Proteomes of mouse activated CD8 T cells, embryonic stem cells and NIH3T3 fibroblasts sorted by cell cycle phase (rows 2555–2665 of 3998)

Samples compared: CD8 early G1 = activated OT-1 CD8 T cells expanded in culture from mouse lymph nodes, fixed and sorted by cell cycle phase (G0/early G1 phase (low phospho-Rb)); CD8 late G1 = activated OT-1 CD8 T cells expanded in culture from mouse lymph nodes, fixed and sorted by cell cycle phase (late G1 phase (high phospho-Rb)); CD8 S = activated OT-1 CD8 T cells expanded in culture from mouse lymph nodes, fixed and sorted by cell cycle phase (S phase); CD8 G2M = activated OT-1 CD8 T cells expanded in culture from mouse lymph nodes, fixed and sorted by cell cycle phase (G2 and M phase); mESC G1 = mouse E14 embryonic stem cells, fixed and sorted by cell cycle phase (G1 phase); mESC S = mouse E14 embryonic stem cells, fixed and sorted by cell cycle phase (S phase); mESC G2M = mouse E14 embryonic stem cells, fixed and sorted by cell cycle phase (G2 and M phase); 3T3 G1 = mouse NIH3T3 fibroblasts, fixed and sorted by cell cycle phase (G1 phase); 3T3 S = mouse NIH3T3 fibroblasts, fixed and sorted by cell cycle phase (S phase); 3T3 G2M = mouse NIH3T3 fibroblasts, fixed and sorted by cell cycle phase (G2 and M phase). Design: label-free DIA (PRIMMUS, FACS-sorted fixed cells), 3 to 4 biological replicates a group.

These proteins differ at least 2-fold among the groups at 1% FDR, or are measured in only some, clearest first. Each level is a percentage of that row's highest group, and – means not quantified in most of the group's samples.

gene	protein_id	name	CD8 early G1	CD8 late G1	CD8 S	CD8 G2M	mESC G1	mESC S	mESC G2M	3T3 G1	3T3 S	3T3 G2M
Hmox1	P14901	Heme oxygenase 1	32	33	31	35	95	100	80	68	70	61
Strada	Q3UUJ4	STE20-related kinase adapter protein alpha	40	53	55	59	100	69	78	39	–	–
Zc3h11a	Q6NZF1	Zinc finger CCCH domain-containing protein 11A	66	64	63	62	100	96	94	50	54	50
Cdk11b	P24788	Cyclin-dependent kinase 11B	77	76	77	76	94	100	96	52	50	50
Sbf1	Q6ZPE2	Myotubularin-related protein 5	100	93	92	95	50	52	55	80	79	81
Fbh1	Q8K2I9	F-box DNA helicase 1	18	–	16	–	–	100	74	–	–	92
Lmtk2	Q3TYD6	Serine/threonine-protein kinase LMTK2	45	52	66	60	100	84	85	32	62	29
Enkd1	Q7TSV9	Enkurin domain-containing protein 1	–	33	56	54	53	47	54	–	58	100
Gak	Q99KY4	Cyclin-G-associated kinase	100	99	96	94	47	49	54	66	67	70
Cttnbp2nl	Q99LJ0	CTTNBP2 N-terminal-like protein	–	–	–	–	42	43	44	94	100	99
Hook2	Q7TMK6	Protein Hook homolog 2	32	29	28	31	100	95	90	47	51	63
Tmem120a	Q8C1E7	Transmembrane protein 120A	42	41	40	36	29	59	47	100	90	92
Trappc1	Q5NCF2	Trafficking protein particle complex subunit 1	36	36	33	32	100	44	37	66	50	53
Cks2	P56390	Cyclin-dependent kinases regulatory subunit 2	31	45	48	59	90	96	100	58	58	64
Twnk	Q8CIW5	Twinkle mtDNA helicase	21	21	32	31	96	96	100	98	71	67
Tpmt	O55060	Thiopurine S-methyltransferase	–	23	–	–	99	100	85	72	58	65
Nptn	P97300	Neuroplastin	77	68	70	71	51	53	47	100	98	86
Eef2kmt	Q3UZW7	Protein-lysine N-methyltransferase EEF2KMT	35	33	31	31	58	82	100	27	31	24
Capn7	Q9R1S8	Calpain-7	98	88	95	100	35	52	47	46	48	42
Flad1	Q8R123	FAD synthase	100	84	81	78	74	76	87	41	36	48
Samd9l	Q69Z37	Sterile alpha motif domain-containing protein 9-like	100	90	91	87	–	–	–	32	37	37
Fnta	Q61239	Protein farnesyltransferase/geranylgeranyltransferase type-1 subunit alpha	52	53	48	45	77	70	82	100	92	88
Rida	P52760	2-iminobutanoate/2-iminopropanoate deaminase	36	36	37	35	76	97	100	81	62	69
Nfkbib	Q60778	NF-kappa-B inhibitor beta	100	90	86	89	–	31	25	57	50	61
Alkbh8	Q80Y20	tRNA (carboxymethyluridine(34)-5-O)-methyltransferase ALKBH8	28	33	33	35	61	77	74	82	100	80
Coro1b	Q9WUM3	Coronin-1B	100	88	87	90	44	43	39	89	71	84
Atg101	Q9D8Z6	Autophagy-related protein 101	81	–	74	100	37	43	46	23	24	28
Donson	Q9QXP4	Protein downstream neighbor of Son	42	68	99	100	49	50	45	–	43	50
Slc30a1	Q60738	Proton-coupled zinc antiporter SLC30A1	90	87	94	100	54	61	48	22	24	24
Ifngr1	P15261	Interferon gamma receptor 1	100	81	86	84	–	–	–	35	30	27
Aurkc	O88445	Aurora kinase C	100	91	91	–	30	37	38	–	–	48
Usp9x	P70398	Ubiquitin carboxyl-terminal hydrolase 9X	50	46	44	45	100	89	97	54	50	53
Gstt3	Q99L20	Glutathione S-transferase theta-3	92	76	69	64	–	–	31	100	97	79
Arap2	Q8BZ05	Arf-GAP with Rho-GAP domain, ANK repeat and PH domain-containing protein 2	100	89	89	95	–	–	30	69	–	45
Fmnl2	A2APV2	Formin-like protein 2	–	–	–	–	–	42	39	98	96	100
Tinf2	Q9QXG9	TERF1-interacting nuclear factor 2	63	72	83	79	62	72	100	34	43	50
Gli2	Q0VGT2	Zinc finger protein GLI2	–	–	–	–	93	91	100	47	54	48
Osgep	Q8BWU5	tRNA N6-adenosine threonylcarbamoyltransferase	100	99	100	94	52	50	49	66	61	65
Arhgap32	Q811P8	Rho GTPase-activating protein 32	–	–	–	–	100	90	94	31	29	31
Smyd2	Q8R5A0	N-lysine methyltransferase SMYD2	56	76	73	70	36	41	33	100	80	85
Mfsd10	Q9D2V8	Major facilitator superfamily domain-containing protein 10	54	45	46	48	47	55	57	97	91	100
Nudt14	Q9D142	Uridine diphosphate glucose pyrophosphatase NUDT14	100	94	96	100	–	–	–	–	34	–
Slc7a3	P70423	Cationic amino acid transporter 3	–	19	–	–	90	100	98	–	–	–
Exd2	Q8VEG4	Exonuclease 3'-5' domain-containing protein 2	28	21	32	34	51	59	76	100	65	61
Fbxo28	Q8BIG4	F-box only protein 28	45	43	47	49	88	100	91	87	66	81
Rabgap1	A2AWA9	Rab GTPase-activating protein 1	62	50	51	52	41	45	51	96	94	100
Tmed4	Q8R1V4	Transmembrane emp24 domain-containing protein 4	94	83	78	81	50	34	44	98	100	85
Tbl1xr1	Q8BHJ5	F-box-like/WD repeat-containing protein TBL1XR1	100	95	92	99	45	46	49	51	41	41
Agpat4	Q8K4X7	1-acyl-sn-glycerol-3-phosphate acyltransferase delta	67	50	48	53	28	33	31	100	92	96
Gnb4	P29387	Guanine nucleotide-binding protein subunit beta-4	47	51	44	44	–	–	34	92	75	100
Sumf2	Q8BPG6	Inactive C-alpha-formylglycine-generating enzyme 2	26	26	24	27	43	46	43	87	100	72
Arxes1/Arxes2	C0HK79	Adipocyte-related X-chromosome expressed sequence 1	–	100	69	72	68	62	60	35	27	21
Bub1	O08901	Mitotic checkpoint serine/threonine-protein kinase BUB1	29	22	46	50	34	50	52	100	34	42
Rps15	P62843	Small ribosomal subunit protein uS19	38	39	44	43	80	100	79	56	69	66
Lmbrd2	Q8C561	G-protein coupled receptor-associated protein LMBRD2	25	29	28	28	–	–	–	58	100	69
Diaph2	O70566	Protein diaphanous homolog 2	94	93	100	91	58	56	33	80	87	81
Asah1	Q9WV54	Acid ceramidase	27	23	24	24	34	32	34	83	100	83
Gde1	Q9JL56	Glycerophosphodiester phosphodiesterase 1	100	92	92	90	48	54	58	–	32	–
Exosc4	Q921I9	Exosome complex component RRP41	88	85	88	89	96	100	92	49	46	42
Cdan1	Q8CC12	Codanin-1	94	100	100	99	37	37	35	34	47	52
Rhob	P62746	Rho-related GTP-binding protein RhoB	20	–	–	–	–	–	–	72	100	94
Csnk2a1	Q60737	Casein kinase II subunit alpha	62	62	63	62	100	98	96	55	52	50
Znf668	Q8K2R5	Zinc finger protein 668	95	93	100	95	23	–	41	–	–	–
Evi5	P97366	Ecotropic viral integration site 5 protein	–	–	–	–	44	51	49	96	96	100
Scoc	Q78YZ6	Short coiled-coil protein	21	22	20	24	28	31	33	100	93	87
Ttc39c	Q8VE09	Tetratricopeptide repeat protein 39C	83	72	75	76	–	–	30	100	87	91
Mtr	A6H5Y3	Methionine synthase	40	48	45	48	89	90	100	41	46	51
Plekhg3	Q4VAC9	Pleckstrin homology domain-containing family G member 3	–	–	–	–	44	51	63	98	100	98
Tyms	P07607	Thymidylate synthase	72	91	100	93	52	54	52	45	43	46
Fkbp8	O35465	Peptidyl-prolyl cis-trans isomerase FKBP8	100	100	93	95	63	62	62	36	33	37
Ccnf	P51944	Cyclin-F	–	–	17	25	59	44	100	–	33	24
Aldoc	P05063	Fructose-bisphosphate aldolase C	100	67	61	63	32	45	46	–	–	–
Acbd6	Q9D061	Acyl-CoA-binding domain-containing protein 6	48	54	57	56	60	69	67	94	100	100
Garnl3	Q3V0G7	GTPase-activating Rap/Ran-GAP domain-like protein 3	26	33	37	35	50	52	100	–	–	–
Gpt2	Q8BGT5	Alanine aminotransferase 2	44	47	44	46	100	98	90	76	77	82
Fbxl15	Q91W61	F-box/LRR-repeat protein 15	45	46	34	38	–	–	–	100	82	91
Glce	Q9EPS3	D-glucuronyl C5-epimerase	52	48	44	43	66	69	71	100	95	92
Dhcr7	O88455	7-dehydrocholesterol reductase	100	95	100	100	54	54	37	32	39	–
Isg20l2	Q3U1G5	Interferon-stimulated 20 kDa exonuclease-like 2	80	79	83	85	83	94	100	47	48	43
Uevld	Q3U1V6	Ubiquitin-conjugating enzyme E2 variant 3	38	35	34	38	–	–	–	90	86	100
Hkdc1	Q91W97	Hexokinase HKDC1	21	19	12	23	89	100	85	60	80	62
Pced1b	Q8BGX1	PC-esterase domain-containing protein 1B	51	41	39	36	93	79	100	–	–	–
Lsm2	O35900	U6 snRNA-associated Sm-like protein LSm2	30	29	29	26	74	64	58	98	100	82
Psma2	P49722	Proteasome subunit alpha type-2	100	94	89	88	28	32	41	31	33	36
Vangl1	Q80Z96	Vang-like protein 1	–	–	–	–	31	34	34	92	79	100
Cdc73	Q8JZM7	Parafibromin	66	71	70	70	100	94	96	43	43	45
Yipf4	Q8C407	Protein YIPF4	100	82	82	80	43	33	21	32	32	23
Setdb1	O88974	Histone-lysine N-methyltransferase SETDB1	38	40	38	38	100	100	90	42	45	43
Apc	Q61315	Adenomatous polyposis coli protein	39	46	41	34	83	99	100	44	47	43
Wdr90	Q6ZPG2	WD repeat-containing protein 90	42	42	53	53	31	38	68	82	79	100
Tmbim6	Q9D2C7	Bax inhibitor 1	100	81	69	73	30	19	20	40	53	51
Gcdh	Q60759	Glutaryl-CoA dehydrogenase, mitochondrial	54	43	43	48	100	96	92	50	40	45
Rgl2	Q61193	Ral guanine nucleotide dissociation stimulator-like 2	–	–	–	–	–	–	28	84	100	84
Gbp7	Q91Z40	Guanylate-binding protein 7	100	92	88	86	–	–	–	–	32	–
Eloa	Q8CB77	Elongin-A	100	95	93	94	50	51	51	52	48	47
Mfn1	Q811U4	Mitofusin-1	32	35	33	33	96	100	96	74	67	72
Surf4	Q64310	Surfeit locus protein 4	72	65	68	61	37	41	40	100	82	91
Trappc4	Q9ES56	Trafficking protein particle complex subunit 4	50	52	53	51	81	79	78	100	86	89
Mcm6	P97311	DNA replication licensing factor MCM6	84	100	96	90	75	74	67	41	45	43
Hspa1b/Hspa1a	P17879	Heat shock 70 kDa protein 1B	50	56	51	53	84	76	72	100	98	90
Utp15	Q8C7V3	U3 small nucleolar RNA-associated protein 15 homolog	100	100	99	95	73	71	77	47	48	50
Dgcr8	Q9EQM6	Microprocessor complex subunit DGCR8	85	96	100	91	65	72	62	38	44	40
Acot9	Q9R0X4	Acyl-coenzyme A thioesterase 9, mitochondrial	63	49	50	52	76	69	85	100	98	99
Pkmyt1	Q9ESG9	Membrane-associated tyrosine- and threonine-specific cdc2-inhibitory kinase	47	84	100	97	–	–	–	–	–	–
Gipc1	Q9Z0G0	PDZ domain-containing protein GIPC1	51	52	49	50	100	95	87	75	77	72
Ech1	O35459	Delta(3,5)-Delta(2,4)-dienoyl-CoA isomerase, mitochondrial	55	45	40	33	87	100	72	83	74	83
Rufy3	Q9D394	Protein RUFY3	92	94	97	100	–	49	40	53	51	47
Tm9sf4	Q8BH24	Transmembrane 9 superfamily member 4	100	91	85	90	53	50	52	86	89	83
Rab11b	P46638	Ras-related protein Rab-11B	95	88	86	85	47	48	45	96	100	97
Usp36	B1AQJ2	Ubiquitin carboxyl-terminal hydrolase 36	67	78	74	76	96	100	85	51	54	47
Sucla2	Q9Z2I9	Succinate--CoA ligase [ADP-forming] subunit beta, mitochondrial	99	93	95	92	48	49	48	99	96	100